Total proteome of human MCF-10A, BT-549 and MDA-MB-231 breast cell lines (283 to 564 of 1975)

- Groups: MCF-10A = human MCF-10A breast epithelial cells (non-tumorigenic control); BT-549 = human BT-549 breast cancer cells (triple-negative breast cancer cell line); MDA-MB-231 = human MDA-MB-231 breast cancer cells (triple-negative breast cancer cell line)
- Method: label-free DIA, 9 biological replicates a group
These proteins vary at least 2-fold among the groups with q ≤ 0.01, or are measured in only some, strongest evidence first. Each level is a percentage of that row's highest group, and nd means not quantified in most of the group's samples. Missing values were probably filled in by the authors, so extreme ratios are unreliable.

symbol	MCF-10A	BT-549	MDA-MB-231
PTGFRN	100	4	6
PLOD3	38	100	21
SPTAN1	66	23	100
DPYSL3	100	5	5
HSPA9	100	53	24
NR3C1	8	100	52
NAPRT	100	6	1
IFI35	7	79	100
IFIT3	6	44	100
PSMB9	12	26	100
TXNRD1	14	65	100
FNDC3A	100	3	4
FDFT1	100	50	6
SCRN1	12	35	100
AGPS	87	11	100
GNAS	9	100	74
COA6	100	60	11
MEAK7	84	1	100
RAB11FIP5	11	5	100
ENAH	82	100	13
NHERF2	4	5	100
THBS3	7	100	8
FAM114A1	11	42	100
UQCRC1	100	36	23
SUCLG1	100	20	21
C4A/C4B	2	100	1
NPC2	100	13	53
BASP1	19	100	28
YARS2	100	2	4
UCK2	7	60	100
SLC3A2	100	29	25
ANTXR2	1	44	100
ISYNA1	3	100	2
MTHFD2	100	38	<1
PLEC	100	26	54
SPTBN1	60	25	100
GRB2	7	54	100
TIA1	59	100	7
TPM2	66	100	14
CCN1	7	53	100
AKR1C2	100	5	7
CLIC3	8	5	100
PHYHD1	6	6	100
COL5A1	10	100	6
CUL4B	19	100	69
CYB5R1	100	16	26
SELENOF	100	39	8
EPN1	4	100	79
MAOA	100	5	6
DBN1	19	100	20
DCTPP1	60	100	17
AXL	8	12	100
LYPLAL1	100	3	3
ACSL5	5	5	100
GDI1	16	100	54
RECQL	100	78	17
SEMA7A	1	2	100
CNPY2	77	100	21
RPF2	100	82	3
NDUFS1	100	37	20
LYPLA1	100	86	16
POGLUT3	6	23	100
PCM1	11	100	30
NTMT1	10	100	26
RP2	7	72	100
TMT1A	100	3	39
BAIAP2	100	8	38
SLC12A2	44	100	2
HMGA2	100	8	85
PPT1	100	6	24
IDH3B	100	19	26
ARHGAP17	2	100	51
ATP5F1D	100	30	21
LAMP1	40	100	24
FAH	35	10	100
SERPINE2	57	100	7
IDH3A	100	20	32
EVPL	100	7	12
NDUFA10	100	31	17
ECI1	100	22	19
CPT2	100	27	14
IQGAP3	7	5	100
HSPD1	100	31	27
ACO2	100	35	21
DCXR	100	12	<1
NDUFA11	100	17	3
FBP1	6	6	100
SYNE2	100	27	11
TNC	8	100	8
GNS	100	7	52
ECH1	100	20	26
GCLM	8	80	100
PPID	100	2	99
DHCR24	100	56	17
NES	10	7	100
PCYT2	40	12	100
VAMP8	20	2	100
CTSA	76	2	100
CLTB	100	19	45
C11orf68	2	46	100
PARP1	100	55	28
UQCRC2	100	34	23
S100A10	100	22	52
SDCBP	23	100	21
NDUFB8	100	36	14
MMP14	3	67	100
ATP5F1E/ATP5F1EP2	100	27	18
FNBP1	9	7	100
MYO6	37	8	100
STX10	7	93	100
DCLK1	8	100	7
PMPCA	100	50	17
PNP	100	21	43
RB1	44	6	100
NDUFS3	100	37	17
FASN	100	29	44
CALD1	34	100	25
TAX1BP1	8	100	55
NDUFV2	100	38	16
ATP5PF	100	38	10
LIMCH1	16	6	100
BCAR1	5	100	31
DUSP23	100	7	50
CBS	10	100	6
PTRH2	100	8	96
BCKDHA	100	20	1
ACTA2/ACTC1	9	100	6
LSS	100	19	41
SCPEP1	100	12	8
TUFM	100	59	30
MVB12A	51	5	100
DPYSL2	30	100	29
FBLIM1	100	74	10
MAN2A1	5	100	27
AHNAK	70	27	100
ADD1	22	4	100
TRPS1	9	100	8
SLC39A14	8	100	4
INF2	64	17	100
SBSPON	14	100	7
SMARCA1	7	76	100
FAM3C	51	22	100
SCARB2	46	100	19
ACSF3	100	7	5
CDK4	11	100	6
MARCKS	20	100	62
RRBP1	28	100	48
AIFM1	68	100	27
MYO18A	88	6	100
DHFR	6	56	100
PTGES	100	24	16
TNS3	10	91	100
SECTM1	9	100	5
PSAP	100	16	40
IGFBP7	8	31	100
UQCRB	100	41	17
ATP5MG	100	33	21
VDAC2	100	27	40
CDA	10	6	100
DPP7	100	<1	9
DHTKD1	100	60	4
OCRL	5	100	61
CYP51A1	100	9	17
ATP5F1C	100	31	24
CCDC9	4	100	76
NCS1	5	100	16
SLC38A2	53	100	7
PTMS	53	100	21
RNPEP	100	26	36
UBE2C	4	28	100
ANXA11	25	100	50
NDUFB3	100	35	13
FAHD1	100	45	6
EHD2	23	100	40
CD82	100	19	74
ACYP1	8	100	92
VDAC1	100	34	29
FAM162A	100	61	20
TMX3	77	100	18
TMX4	100	56	6
NDUFB9	100	41	13
PSMD10	9	100	67
CAMK2D	23	100	30
SH3BGRL3	25	47	100
NDUFS5	100	46	19
ATP2B4	41	100	24
BAG2	23	84	100
TATDN1	74	100	7
CPD	32	9	100
GSN	26	27	100
NDC80	4	74	100
PCID2	10	100	64
PIP4K2A	8	100	84
GOLM1	4	100	56
TBCB	27	100	75
PLPP2	14	100	85
EPHA2	14	100	69
CTSB	100	62	28
ARMC6	5	59	100
HSPE1	100	32	31
SLC25A1	100	22	37
FMR1	19	100	37
FBXO22	100	10	8
HELZ2	6	100	25
VIM	33	76	100
AFG3L2	100	30	26
DAB2	10	100	10
GHITM	100	19	36
BPGM	10	100	6
DLGAP4	11	100	56
LMO7	98	15	100
MYOF	30	100	82
NDUFA7	100	44	4
GOT2	100	32	30
MVD	100	35	18
DECR1	100	45	27
UQCRFS1	100	41	26
AAMDC	4	76	100
FADS2	9	100	80
ECHS1	100	23	40
ALDH16A1	62	11	100
EMD	31	100	30
RHEB	19	67	100
ECE1	7	67	100
TK1	5	30	100
HPCAL1	23	17	100
TUBB2A	21	100	55
MACF1	49	25	100
TTC38	16	6	100
SFXN1	100	28	32
NDUFV1	100	39	18
UQCRQ	100	30	17
KIFBP	13	48	100
VKORC1	41	100	17
UQCRH	100	61	27
TP53	10	100	82
CARS2	100	21	20
WBP2	11	9	100
UGGT1	100	42	26
NDUFS2	100	48	22
NDUFA5	100	37	21
DLAT	100	28	51
PEPD	22	72	100
NDUFB10	100	34	18
THYN1	48	12	100
ARAF	4	53	100
TP53RK	14	89	100
MPZL1	100	53	11
DNMBP	10	44	100
OGFR	23	58	100
FKBP9	40	100	20
RAB31	7	100	54
SLC7A5	100	23	26
DARS2	100	32	15
CSPG4	8	100	9
AIFM2	5	3	100
GPD2	100	26	52
SMARCD1	9	100	7
UBE4B	4	100	3
TBC1D13	7	49	100
RDH13	100	41	13
CASK	4	4	100
PDCD11	100	49	25
OAT	100	27	66
TSC22D2	10	100	68
UGGT2	10	100	9
TLN1	36	80	100
LACTB2	8	100	47
ATP5PD	100	37	21
KYAT3	100	12	56
ATP13A1	100	52	14
MCCC1	100	10	30
MRPS2	100	21	32
NDUFA2	100	32	17
HTRA1	100	11	8
ACY1	100	8	38
ASMTL	18	100	11
CD99	65	100	23
CNN3	16	88	100
CDK1	25	55	100
MAIP1	100	7	48
KIF4A	10	57	100